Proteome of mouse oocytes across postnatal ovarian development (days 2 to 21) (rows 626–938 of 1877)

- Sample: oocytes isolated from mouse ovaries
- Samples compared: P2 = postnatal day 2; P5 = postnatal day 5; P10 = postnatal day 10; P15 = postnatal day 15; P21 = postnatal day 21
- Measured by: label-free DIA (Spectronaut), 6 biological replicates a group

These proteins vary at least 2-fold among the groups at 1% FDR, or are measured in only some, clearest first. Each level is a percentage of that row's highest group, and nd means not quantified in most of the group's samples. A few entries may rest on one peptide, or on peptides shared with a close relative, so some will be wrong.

- Tnks1bp1 | P2 = 25, P5 = 83, P10 = 100, P15 = 39, P21 = 36
- Elp2 | P2 = 100, P5 = 68, P10 = 54, P15 = 22, P21 = 25
- Prpf31 | P2 = 100, P5 = 39, P10 = 29, P15 = 19, P21 = 13
- Hadh | P2 = 100, P5 = 77, P10 = 48, P15 = 24, P21 = 33
- Hnrnpll | P2 = 100, P5 = 79, P10 = 73, P15 = 22, P21 = 13
- Cul5 | P2 = 100, P5 = 78, P10 = 52, P15 = 23, P21 = 22
- Rabgap1 | P2 = 78, P5 = 100, P10 = 94, P15 = 43, P21 = 26
- Dnajc2 | P2 = 100, P5 = 37, P10 = 24, P15 = 12, P21 = 12
- Lig1 | P2 = 100, P5 = 50, P10 = 44, P15 = 21, P21 = 34
- Acin1 | P2 = 100, P5 = 52, P10 = 37, P15 = 18, P21 = 16
- Mpst | P2 = 23, P5 = 35, P10 = 46, P15 = 58, P21 = 100
- Anxa7 | P2 = 30, P5 = 47, P10 = 71, P15 = 97, P21 = 100
- Pdxp | P2 = 26, P5 = 34, P10 = 43, P15 = 77, P21 = 100
- Fkbp3 | P2 = 100, P5 = 44, P10 = 34, P15 = 29, P21 = 26
- Pmpca | P2 = 100, P5 = 53, P10 = 35, P15 = 21, P21 = 21
- Nrdc | P2 = 23, P5 = 69, P10 = 93, P15 = 100, P21 = 94
- Luc7l | P2 = 100, P5 = 55, P10 = 36, P15 = 17, P21 = 16
- Snd1 | P2 = 100, P5 = 82, P10 = 62, P15 = 32, P21 = 29
- Rcc2 | P2 = 48, P5 = 100, P10 = 86, P15 = 39, P21 = 26
- Pgd | P2 = 100, P5 = 59, P10 = 44, P15 = 33, P21 = 29
- Ncapg | P2 = 18, P5 = 30, P10 = 24, P15 = 84, P21 = 100
- Atxn2l | P2 = 35, P5 = 100, P10 = 74, P15 = 27, P21 = 22
- Mccc2 | P2 = 100, P5 = 72, P10 = 47, P15 = 36, P21 = 22
- Rragc | P2 = 20, P5 = 29, P10 = 35, P15 = 72, P21 = 100
- Ppox | P2 = 24, P5 = 35, P10 = 53, P15 = 100, P21 = 97
- Lsm6 | P2 = 26, P5 = 45, P10 = 55, P15 = 58, P21 = 100
- Birc6 | P2 = 54, P5 = 100, P10 = 72, P15 = 42, P21 = 26
- Adam10 | P2 = 24, P5 = 30, P10 = 42, P15 = 100, P21 = 98
- Akap12 | P2 = 28, P5 = 94, P10 = 100, P15 = 50, P21 = 45
- Snx11 | P2 = 18, P5 = 28, P10 = 31, P15 = 100, P21 = 91
- Lrr1 | P2 = 22, P5 = 50, P10 = 94, P15 = 100, P21 = 66
- Dars1 | P2 = 100, P5 = 59, P10 = 41, P15 = 26, P21 = 34
- Abcf3 | P2 = 31, P5 = 82, P10 = 100, P15 = 55, P21 = 55
- Snrpc | P2 = 100, P5 = 57, P10 = 49, P15 = 31, P21 = 14
- Ankrd27 | P2 = 27, P5 = 69, P10 = 93, P15 = 100, P21 = 71
- Nobox | P2 = 63, P5 = 100, P10 = 89, P15 = 40, P21 = 19
- Lcp1 | P2 = 21, P5 = 84, P10 = 100, P15 = 99, P21 = 81
- Dnajb11 | P2 = 24, P5 = 59, P10 = 76, P15 = 91, P21 = 100
- Tm7sf3 | P2 = 20, P5 = 23, P10 = 34, P15 = 81, P21 = 100
- Septin7 | P2 = 27, P5 = 49, P10 = 45, P15 = 100, P21 = 86
- Rab8a | P2 = 27, P5 = 27, P10 = 33, P15 = 71, P21 = 100
- Dhfr | P2 = 33, P5 = 25, P10 = 35, P15 = 74, P21 = 100
- Rtn4 | P2 = 94, P5 = 100, P10 = 81, P15 = 30, P21 = 25
- Timm50 | P2 = 100, P5 = 69, P10 = 60, P15 = 31, P21 = 31
- Gm21992 | P2 = 100, P5 = 44, P10 = 33, P15 = 14, P21 = 8
- Scfd1 | P2 = 36, P5 = 37, P10 = 47, P15 = 99, P21 = 100
- Lbr | P2 = 22, P5 = 66, P10 = 100, P15 = 61, P21 = 55
- Hspa1l | P2 = 24, P5 = 78, P10 = 86, P15 = 78, P21 = 100
- Apeh | P2 = 28, P5 = 55, P10 = 78, P15 = 86, P21 = 100
- Pdpk1 | P2 = 30, P5 = 47, P10 = 51, P15 = 82, P21 = 100
- Rfc3 | P2 = 100, P5 = 68, P10 = 61, P15 = 27, P21 = 26
- Ubap2l | P2 = 100, P5 = 83, P10 = 66, P15 = 36, P21 = 25
- Ppp2r5d | P2 = 28, P5 = 66, P10 = 73, P15 = 97, P21 = 100
- Ddah1 | P2 = 100, P5 = 31, P10 = 31, P15 = 22, P21 = 18
- Dcaf8 | P2 = 31, P5 = 62, P10 = 81, P15 = 100, P21 = 96
- Psmg2 | P2 = 100, P5 = 37, P10 = 31, P15 = 26, P21 = 21
- Ivd | P2 = 16, P5 = 16, P10 = 23, P15 = 100, P21 = 58
- Cacybp | P2 = 100, P5 = 64, P10 = 46, P15 = 25, P21 = 25
- Srsf2 | P2 = 100, P5 = 56, P10 = 50, P15 = 29, P21 = 27
- Elavl2 | P2 = 52, P5 = 90, P10 = 100, P15 = 30, P21 = 20
- Stambp | P2 = 29, P5 = 66, P10 = 80, P15 = 100, P21 = 72
- Hdac6 | P2 = 100, P5 = 59, P10 = 42, P15 = 33, P21 = 26
- Snrpb/Snrpn | P2 = 100, P5 = 54, P10 = 47, P15 = 28, P21 = 19
- Rbm26 | P2 = 93, P5 = 100, P10 = 88, P15 = 44, P21 = 28
- Rnf34 | P2 = 18, P5 = 43, P10 = 35, P15 = 44, P21 = 100
- Rabep1 | P2 = 100, P5 = 87, P10 = 72, P15 = 30, P21 = 23
- Rnpep | P2 = 17, P5 = 43, P10 = 63, P15 = 79, P21 = 100
- Vac14 | P2 = 29, P5 = 56, P10 = 78, P15 = 97, P21 = 100
- Naalad2 | P2 = 12, P5 = 20, P10 = 27, P15 = 96, P21 = 100
- Ak2 | P2 = 30, P5 = 51, P10 = 60, P15 = 82, P21 = 100
- Parl | P2 = 23, P5 = 29, P10 = 44, P15 = 100, P21 = 94
- Dnajc13 | P2 = 33, P5 = 51, P10 = 66, P15 = 100, P21 = 98
- Dnaja1 | P2 = 28, P5 = 99, P10 = 100, P15 = 67, P21 = 76
- Tomm34 | P2 = 30, P5 = 39, P10 = 57, P15 = 100, P21 = 94
- Prpf8 | P2 = 100, P5 = 64, P10 = 53, P15 = 37, P21 = 32
- Srpk1 | P2 = 100, P5 = 94, P10 = 64, P15 = 33, P21 = 30
- Ctsd | P2 = 100, P5 = 48, P10 = 31, P15 = 30, P21 = 36
- Tbc1d1 | P2 = 23, P5 = 25, P10 = 36, P15 = 95, P21 = 100
- Fam234a | P2 = 18, P5 = 20, P10 = 34, P15 = 73, P21 = 100
- Cops2 | P2 = 34, P5 = 40, P10 = 53, P15 = 88, P21 = 100
- Cenpf | P2 = 20, P5 = 12, P10 = 22, P15 = 89, P21 = 100
- Pls3 | P2 = 20, P5 = 59, P10 = 68, P15 = 100, P21 = 85
- Man2c1 | P2 = 26, P5 = 29, P10 = 48, P15 = 87, P21 = 100
- Psmg1 | P2 = 100, P5 = 29, P10 = 28, P15 = 27, P21 = 22
- Glrx5 | P2 = 26, P5 = 59, P10 = 66, P15 = 81, P21 = 100
- Prpf19 | P2 = 100, P5 = 60, P10 = 51, P15 = 34, P21 = 29
- Magoh | P2 = 100, P5 = 59, P10 = 51, P15 = 23, P21 = 20
- Tars2 | P2 = 100, P5 = 44, P10 = 46, P15 = 19, P21 = 20
- Coq6 | P2 = 100, P5 = 36, P10 = 22, P15 = 20, P21 = 29
- Pmpcb | P2 = 100, P5 = 52, P10 = 42, P15 = 27, P21 = 26
- Tbcb | P2 = 30, P5 = 72, P10 = 98, P15 = 78, P21 = 100
- Snrnp200 | P2 = 100, P5 = 60, P10 = 51, P15 = 33, P21 = 30
- Mecr | P2 = 31, P5 = 43, P10 = 65, P15 = 93, P21 = 100
- Itpr1 | P2 = 52, P5 = 38, P10 = 25, P15 = 73, P21 = 100
- Supt4h1a/Supt4h1b | P2 = 100, P5 = 47, P10 = 37, P15 = 23, P21 = 24
- Myo5a | P2 = 33, P5 = 91, P10 = 97, P15 = 100, P21 = 95
- Snx3 | P2 = 32, P5 = 43, P10 = 46, P15 = 81, P21 = 100
- Cyrib | P2 = 100, P5 = 31, P10 = 27, P15 = 30, P21 = 23
- Ranbp9 | P2 = 42, P5 = 93, P10 = 100, P15 = 37, P21 = 28
- Sf3a2 | P2 = 100, P5 = 51, P10 = 36, P15 = 17, P21 = 11
- Ybx1 | P2 = 100, P5 = 57, P10 = 55, P15 = 35, P21 = 27
- Chmp2b | P2 = 32, P5 = 33, P10 = 42, P15 = 100, P21 = 90
- Klhl8 | P2 = 8, P5 = 28, P10 = 19, P15 = 100, P21 = 92
- Bcap29 | P2 = 9, P5 = 30, P10 = 64, P15 = 60, P21 = 100
- Shtn1 | P2 = 100, P5 = 89, P10 = 78, P15 = 28, P21 = 12
- Tpi1 | P2 = 33, P5 = 28, P10 = 56, P15 = 81, P21 = 100
- Mtch1 | P2 = 27, P5 = 49, P10 = 67, P15 = 97, P21 = 100
- Cops3 | P2 = 38, P5 = 45, P10 = 58, P15 = 95, P21 = 100
- Uchl5 | P2 = 100, P5 = 57, P10 = 44, P15 = 39, P21 = 29
- Ppp1r9b | P2 = 20, P5 = 76, P10 = 77, P15 = 100, P21 = 68
- Memo1 | P2 = 73, P5 = 100, P10 = 93, P15 = 48, P21 = 18
- Spag9 | P2 = 22, P5 = 72, P10 = 100, P15 = 46, P21 = 31
- Mtarc2 | P2 = 100, P5 = 63, P10 = 45, P15 = 31, P21 = 26
- Pam16 | P2 = 39, P5 = 39, P10 = 29, P15 = 77, P21 = 100
- Fam107b | P2 = 29, P5 = 42, P10 = 44, P15 = 85, P21 = 100
- Aip | P2 = 27, P5 = 52, P10 = 57, P15 = 77, P21 = 100
- Cd151 | P2 = 14, P5 = 32, P10 = 35, P15 = 100, P21 = 99
- Mrps23 | P2 = 100, P5 = 46, P10 = 34, P15 = 18, P21 = 21
- Isoc1 | P2 = 100, P5 = 41, P10 = 33, P15 = 25, P21 = 14
- Dap3 | P2 = 100, P5 = 83, P10 = 70, P15 = 28, P21 = 22
- Lage3 | P2 = 100, P5 = 45, P10 = 34, P15 = 18, P21 = 17
- Rac3 | P2 = 15, P5 = 58, P10 = 80, P15 = 100, P21 = 91
- Tsnax | P2 = 100, P5 = 31, P10 = 20, P15 = 26, P21 = 10
- Dnm1l | P2 = 35, P5 = 52, P10 = 61, P15 = 93, P21 = 100
- Wrnip1 | P2 = 100, P5 = 21, P10 = 25, P15 = 30, P21 = 26
- Dhodh | P2 = 33, P5 = 25, P10 = 32, P15 = 71, P21 = 100
- Exoc1 | P2 = 26, P5 = 27, P10 = 40, P15 = 100, P21 = 92
- Abhd6 | P2 = 16, P5 = 35, P10 = 46, P15 = 100, P21 = 73
- Parp4 | P2 = 25, P5 = 87, P10 = 100, P15 = 73, P21 = 39
- Naa50 | P2 = 35, P5 = 95, P10 = 100, P15 = 77, P21 = 66
- Cstf1 | P2 = 100, P5 = 52, P10 = 45, P15 = 25, P21 = 21
- Lars1 | P2 = 85, P5 = 45, P10 = 38, P15 = 90, P21 = 100
- Kdm1b | P2 = 36, P5 = 96, P10 = 100, P15 = 75, P21 = 28
- C2cd5 | P2 = 23, P5 = 63, P10 = 88, P15 = 100, P21 = 78
- Mtr | P2 = 100, P5 = 55, P10 = 40, P15 = 21, P21 = 19
- Add1 | P2 = 19, P5 = 32, P10 = 40, P15 = 96, P21 = 100
- Rab2a | P2 = 38, P5 = 52, P10 = 62, P15 = 88, P21 = 100
- Tprg1l | P2 = 18, P5 = 34, P10 = 37, P15 = 100, P21 = 90
- Aplp2 | P2 = 31, P5 = 77, P10 = 100, P15 = 47, P21 = 30
- Coil | P2 = 64, P5 = 100, P10 = 75, P15 = 31, P21 = 18
- Snx12 | P2 = 36, P5 = 47, P10 = 50, P15 = 93, P21 = 100
- Maoa | P2 = 100, P5 = 15, P10 = 20, P15 = 15, P21 = 27
- Mapk8ip3 | P2 = 16, P5 = 60, P10 = 100, P15 = 38, P21 = 22
- Cit | P2 = 29, P5 = 78, P10 = 95, P15 = 98, P21 = 100
- Degs1 | P2 = 25, P5 = 63, P10 = 72, P15 = 84, P21 = 100
- Psmd5 | P2 = 45, P5 = 30, P10 = 38, P15 = 85, P21 = 100
- Txndc12 | P2 = 27, P5 = 42, P10 = 41, P15 = 83, P21 = 100
- Ganab | P2 = 41, P5 = 36, P10 = 36, P15 = 78, P21 = 100
- Ngly1 | P2 = 33, P5 = 41, P10 = 53, P15 = 100, P21 = 89
- Ttk | P2 = 25, P5 = 48, P10 = 61, P15 = 100, P21 = 71
- Cc2d1b | P2 = 32, P5 = 80, P10 = 100, P15 = 68, P21 = 52
- Prmt3 | P2 = 100, P5 = 72, P10 = 58, P15 = 17, P21 = 13
- Tmppe | P2 = 100, P5 = 69, P10 = 46, P15 = 14, P21 = 29
- Ogdhl | P2 = 39, P5 = 53, P10 = 62, P15 = 85, P21 = 100
- Reps1 | P2 = 100, P5 = 83, P10 = 77, P15 = 33, P21 = 26
- Gps1 | P2 = 34, P5 = 41, P10 = 58, P15 = 93, P21 = 100
- Synj1 | P2 = 23, P5 = 68, P10 = 62, P15 = 81, P21 = 100
- Setd3 | P2 = 74, P5 = 100, P10 = 95, P15 = 33, P21 = 34
- Tmem143 | P2 = 19, P5 = 46, P10 = 56, P15 = 85, P21 = 100
- Fbxw28 | P2 = 12, P5 = 13, P10 = 40, P15 = 89, P21 = 100
- Igbp1 | P2 = 34, P5 = 64, P10 = 67, P15 = 94, P21 = 100
- Tars1 | P2 = 100, P5 = 58, P10 = 52, P15 = 38, P21 = 34
- Erich5 | P2 = 27, P5 = 83, P10 = 83, P15 = 100, P21 = 66
- Lrrc45 | P2 = 14, P5 = 40, P10 = 69, P15 = 64, P21 = 100
- Slc7a5 | P2 = 27, P5 = 27, P10 = 40, P15 = 100, P21 = 71
- Dynll1 | P2 = 31, P5 = 100, P10 = 93, P15 = 87, P21 = 79
- Ptprj | P2 = 49, P5 = 87, P10 = 100, P15 = 41, P21 = 18
- Kpna4 | P2 = 72, P5 = 100, P10 = 93, P15 = 44, P21 = 30
- Stam2 | P2 = 71, P5 = 100, P10 = 95, P15 = 20, P21 = 11
- Get3 | P2 = 36, P5 = 41, P10 = 50, P15 = 85, P21 = 100
- Acsl1 | P2 = 41, P5 = 68, P10 = 70, P15 = 84, P21 = 100
- Usp19 | P2 = 36, P5 = 100, P10 = 77, P15 = 67, P21 = 74
- Rbm8a | P2 = 100, P5 = 65, P10 = 51, P15 = 19, P21 = 14
- Pdia5 | P2 = 29, P5 = 27, P10 = 28, P15 = 52, P21 = 100
- Hdgfl2 | P2 = 100, P5 = 57, P10 = 54, P15 = 27, P21 = 22
- Surf1 | P2 = 28, P5 = 70, P10 = 90, P15 = 84, P21 = 100
- Ubr4 | P2 = 40, P5 = 80, P10 = 89, P15 = 100, P21 = 91
- Cops8 | P2 = 36, P5 = 42, P10 = 55, P15 = 95, P21 = 100
- Ddhd1 | P2 = 26, P5 = 87, P10 = 100, P15 = 69, P21 = 44
- Oxr1 | P2 = 75, P5 = 100, P10 = 73, P15 = 30, P21 = 22
- Tcea1 | P2 = 49, P5 = 75, P10 = 100, P15 = 50, P21 = 30
- Otub1 | P2 = 35, P5 = 48, P10 = 62, P15 = 86, P21 = 100
- Stat3 | P2 = 100, P5 = 67, P10 = 33, P15 = 34, P21 = 38
- Pex1 | P2 = 27, P5 = 90, P10 = 100, P15 = 95, P21 = 100
- Paip1 | P2 = 20, P5 = 80, P10 = 100, P15 = 78, P21 = 70
- Atp1b3 | P2 = 57, P5 = 31, P10 = 39, P15 = 82, P21 = 100
- Sccpdh | P2 = 100, P5 = 44, P10 = 34, P15 = 18, P21 = 26
- Actc1 | P2 = 30, P5 = 52, P10 = 70, P15 = 100, P21 = 93
- Pcyt1a | P2 = 100, P5 = 32, P10 = 17, P15 = 60, P21 = 62
- Tardbp | P2 = 100, P5 = 73, P10 = 59, P15 = 37, P21 = 33
- Nup54 | P2 = 100, P5 = 48, P10 = 44, P15 = 27, P21 = 26
- Mrps26 | P2 = 100, P5 = 77, P10 = 68, P15 = 16, P21 = 22
- Rab14 | P2 = 38, P5 = 45, P10 = 55, P15 = 90, P21 = 100
- Zfyve21 | P2 = 26, P5 = 56, P10 = 66, P15 = 86, P21 = 100
- Cwc15 | P2 = 100, P5 = 47, P10 = 28, P15 = 21, P21 = 18
- Safb2 | P2 = 100, P5 = 70, P10 = 56, P15 = 25, P21 = 21
- Olfr1122 | P2 = 22, P5 = 47, P10 = 90, P15 = 91, P21 = 100
- Safb | P2 = 100, P5 = 58, P10 = 50, P15 = 30, P21 = 23
- Nxf1 | P2 = 100, P5 = 67, P10 = 56, P15 = 22, P21 = 28
- Cstb | P2 = 78, P5 = 100, P10 = 74, P15 = 17, P21 = 33
- Mcm4 | P2 = 100, P5 = 62, P10 = 53, P15 = 35, P21 = 31
- Rab27a | P2 = 32, P5 = 35, P10 = 44, P15 = 89, P21 = 100
- Dzip1 | P2 = 20, P5 = 25, P10 = 44, P15 = 85, P21 = 100
- Sh3bgrl3 | P2 = 34, P5 = 45, P10 = 63, P15 = 94, P21 = 100
- Snrpd1 | P2 = 100, P5 = 62, P10 = 58, P15 = 37, P21 = 27
- Vma12 | P2 = 43, P5 = 33, P10 = 26, P15 = 48, P21 = 100
- Dppa3 | P2 = 34, P5 = 79, P10 = 89, P15 = 100, P21 = 86
- Espl1 | P2 = 56, P5 = 41, P10 = 32, P15 = 80, P21 = 100
- Pfkl | P2 = 22, P5 = 30, P10 = 39, P15 = 76, P21 = 100
- Agl | P2 = 100, P5 = 66, P10 = 75, P15 = 30, P21 = 19
- Esyt1 | P2 = 7, P5 = 56, P10 = 73, P15 = 100, P21 = 95
- Myh9 | P2 = 37, P5 = 82, P10 = 100, P15 = 87, P21 = 76
- Mlf2 | P2 = 27, P5 = 96, P10 = 74, P15 = 50, P21 = 100
- Araf | P2 = 100, P5 = 47, P10 = 38, P15 = 26, P21 = 21
- Ptpn11 | P2 = 35, P5 = 53, P10 = 53, P15 = 100, P21 = 97
- Gnb1 | P2 = 32, P5 = 77, P10 = 100, P15 = 81, P21 = 88
- Cops4 | P2 = 40, P5 = 48, P10 = 65, P15 = 100, P21 = 98
- Prkaa1 | P2 = 34, P5 = 45, P10 = 58, P15 = 98, P21 = 100
- Uxs1 | P2 = 18, P5 = 79, P10 = 100, P15 = 50, P21 = 36
- Lrrfip2 | P2 = 26, P5 = 75, P10 = 100, P15 = 65, P21 = 62
- Marf1 | P2 = 28, P5 = 67, P10 = 70, P15 = 100, P21 = 86
- Sbds | P2 = 27, P5 = 29, P10 = 30, P15 = 70, P21 = 100
- Nap1l1 | P2 = 100, P5 = 70, P10 = 58, P15 = 34, P21 = 31
- Rbbp4 | P2 = 100, P5 = 65, P10 = 69, P15 = 38, P21 = 28
- Ppfibp2 | P2 = 74, P5 = 26, P10 = 39, P15 = 85, P21 = 100
- Basp1 | P2 = 13, P5 = 57, P10 = 100, P15 = 61, P21 = 35
- Prkcsh | P2 = 44, P5 = 40, P10 = 43, P15 = 77, P21 = 100
- Ide | P2 = 57, P5 = 100, P10 = 89, P15 = 44, P21 = 30
- Nudt19 | P2 = 9, P5 = 62, P10 = 48, P15 = 61, P21 = 100
- Urod | P2 = 100, P5 = 91, P10 = 81, P15 = 39, P21 = 28
- Mtmr7 | P2 = 36, P5 = 74, P10 = 100, P15 = 94, P21 = 75
- Fbxo7 | P2 = 28, P5 = 30, P10 = 32, P15 = 58, P21 = 100
- Elob | P2 = 32, P5 = 42, P10 = 54, P15 = 100, P21 = 90
- Capza1 | P2 = 35, P5 = 31, P10 = 42, P15 = 97, P21 = 100
- Snrpg | P2 = 100, P5 = 46, P10 = 40, P15 = 29, P21 = 26
- Cyb5a | P2 = 29, P5 = 64, P10 = 68, P15 = 100, P21 = 94
- Ola1 | P2 = 100, P5 = 69, P10 = 57, P15 = 41, P21 = 36
- Ppih | P2 = 49, P5 = 37, P10 = 38, P15 = 96, P21 = 100
- Mrpl53 | P2 = 100, P5 = 58, P10 = 53, P15 = 17, P21 = 18
- Cisd1 | P2 = 16, P5 = 21, P10 = 16, P15 = 49, P21 = 100
- Fhip1a | P2 = 25, P5 = 25, P10 = 41, P15 = 95, P21 = 100
- Actb | P2 = 38, P5 = 56, P10 = 75, P15 = 100, P21 = 93
- Hnrnpf | P2 = 100, P5 = 70, P10 = 61, P15 = 42, P21 = 34
- Naa11 | P2 = 17, P5 = 28, P10 = 42, P15 = 95, P21 = 100
- Vcpkmt | P2 = 26, P5 = 20, P10 = 28, P15 = 66, P21 = 100
- Edc4 | P2 = 38, P5 = 80, P10 = 97, P15 = 100, P21 = 98
- Clta | P2 = 38, P5 = 71, P10 = 97, P15 = 100, P21 = 98
- Pitrm1 | P2 = 38, P5 = 76, P10 = 85, P15 = 100, P21 = 99
- Hibadh | P2 = 59, P5 = 30, P10 = 36, P15 = 74, P21 = 100
- Calcoco1 | P2 = 76, P5 = 97, P10 = 100, P15 = 41, P21 = 34
- Rbm25 | P2 = 100, P5 = 79, P10 = 80, P15 = 26, P21 = 13
- Dnajc7 | P2 = 36, P5 = 45, P10 = 61, P15 = 88, P21 = 100
- Fam3c | P2 = 31, P5 = 73, P10 = 78, P15 = 97, P21 = 100
- Mrrf | P2 = 100, P5 = 36, P10 = 27, P15 = 30, P21 = 36
- Dhrs13 | P2 = 28, P5 = 65, P10 = 66, P15 = 100, P21 = 92
- Ccdc124 | P2 = 100, P5 = 47, P10 = 45, P15 = 35, P21 = 33
- Atic | P2 = 100, P5 = 51, P10 = 36, P15 = 38, P21 = 34
- Dnajb1 | P2 = 25, P5 = 100, P10 = 76, P15 = 45, P21 = 95
- Marcksl1 | P2 = 100, P5 = 20, P10 = 32, P15 = 43, P21 = 22
- Dhx29 | P2 = 61, P5 = 92, P10 = 100, P15 = 38, P21 = 38
- Yap1 | P2 = 26, P5 = 87, P10 = 100, P15 = 93, P21 = 63
- Ogdh | P2 = 39, P5 = 41, P10 = 46, P15 = 71, P21 = 100
- Tpd52l2 | P2 = 35, P5 = 49, P10 = 63, P15 = 81, P21 = 100
- Prickle2 | P2 = 59, P5 = 17, P10 = 35, P15 = 68, P21 = 100
- Manf | P2 = 29, P5 = 89, P10 = 94, P15 = 70, P21 = 100
- Ptbp2 | P2 = 100, P5 = 83, P10 = 71, P15 = 46, P21 = 38
- Inpp5f | P2 = 49, P5 = 100, P10 = 83, P15 = 40, P21 = 35
- Ywhaz | P2 = 37, P5 = 61, P10 = 73, P15 = 100, P21 = 99
- Atp9a | P2 = 23, P5 = 58, P10 = 73, P15 = 100, P21 = 87
- Larp4b | P2 = 38, P5 = 39, P10 = 49, P15 = 100, P21 = 98
- Plrg1 | P2 = 100, P5 = 51, P10 = 38, P15 = 21, P21 = 24
- Slc25a11 | P2 = 100, P5 = 44, P10 = 34, P15 = 34, P21 = 35
- Jag1 | P2 = 14, P5 = 78, P10 = 100, P15 = 93, P21 = 66
- Rhoa | P2 = 48, P5 = 40, P10 = 49, P15 = 84, P21 = 100
- Ap3m2 | P2 = 32, P5 = 100, P10 = 89, P15 = 24, P21 = 20
- Ppp2r5c | P2 = 27, P5 = 62, P10 = 67, P15 = 90, P21 = 100
- Pdcd6ip | P2 = 40, P5 = 43, P10 = 60, P15 = 83, P21 = 100
- Ppp4r2 | P2 = 100, P5 = 59, P10 = 48, P15 = 22, P21 = 21
- Lrpap1 | P2 = 34, P5 = 54, P10 = 54, P15 = 77, P21 = 100
- Cip2a | P2 = 36, P5 = 96, P10 = 100, P15 = 68, P21 = 54
- Arfgap2 | P2 = 100, P5 = 93, P10 = 75, P15 = 43, P21 = 21
- Trmt1 | P2 = 100, P5 = 46, P10 = 46, P15 = 21, P21 = 24
- Rnf25 | P2 = 20, P5 = 52, P10 = 97, P15 = 90, P21 = 100
- Gfus | P2 = 31, P5 = 45, P10 = 58, P15 = 94, P21 = 100
- Cnpy2 | P2 = 100, P5 = 58, P10 = 42, P15 = 31, P21 = 28
- Mcm6 | P2 = 100, P5 = 59, P10 = 52, P15 = 37, P21 = 32
- Lsm7 | P2 = 25, P5 = 43, P10 = 53, P15 = 61, P21 = 100
- Gnpda2 | P2 = 18, P5 = 22, P10 = 46, P15 = 100, P21 = 90
- Eif2a | P2 = 100, P5 = 51, P10 = 46, P15 = 39, P21 = 32
- Lsm14b | P2 = 40, P5 = 86, P10 = 100, P15 = 96, P21 = 92
- Coa6 | P2 = 100, P5 = 38, P10 = 25, P15 = 30, P21 = 34
- Ppid | P2 = 100, P5 = 51, P10 = 38, P15 = 35, P21 = 38
- H4c1 | P2 = 100, P5 = 16, P10 = 9, P15 = 13, P21 = 14
- Atp6v0a2 | P2 = 23, P5 = 79, P10 = 71, P15 = 93, P21 = 100
- Vti1a | P2 = 30, P5 = 48, P10 = 59, P15 = 100, P21 = 99
- Sod1 | P2 = 26, P5 = 15, P10 = 17, P15 = 41, P21 = 100
- Rock1 | P2 = 28, P5 = 20, P10 = 43, P15 = 73, P21 = 100
- Slc12a2 | P2 = 51, P5 = 74, P10 = 100, P15 = 33, P21 = 22
- Rps17 | P2 = 100, P5 = 74, P10 = 61, P15 = 38, P21 = 41
- Vcl | P2 = 100, P5 = 82, P10 = 72, P15 = 43, P21 = 33
- Lcmt1 | P2 = 37, P5 = 47, P10 = 48, P15 = 99, P21 = 100
- Drg1 | P2 = 100, P5 = 71, P10 = 50, P15 = 31, P21 = 26
- Gatd3 | P2 = 31, P5 = 45, P10 = 52, P15 = 92, P21 = 100
- Tanc1 | P2 = 35, P5 = 95, P10 = 98, P15 = 100, P21 = 77
- Lmnb2 | P2 = 100, P5 = 63, P10 = 50, P15 = 32, P21 = 40
- Chdh | P2 = 39, P5 = 58, P10 = 58, P15 = 80, P21 = 100
- Pithd1 | P2 = 22, P5 = 26, P10 = 38, P15 = 69, P21 = 100
- Tex19.2 | P2 = 22, P5 = 30, P10 = 42, P15 = 100, P21 = 88
- Dstn | P2 = 39, P5 = 38, P10 = 40, P15 = 81, P21 = 100
- Cul4b | P2 = 40, P5 = 69, P10 = 90, P15 = 100, P21 = 93
- Pisd | P2 = 47, P5 = 36, P10 = 37, P15 = 64, P21 = 100
- Chchd2 | P2 = 78, P5 = 33, P10 = 21, P15 = 77, P21 = 100
- Vamp7 | P2 = 30, P5 = 46, P10 = 78, P15 = 100, P21 = 91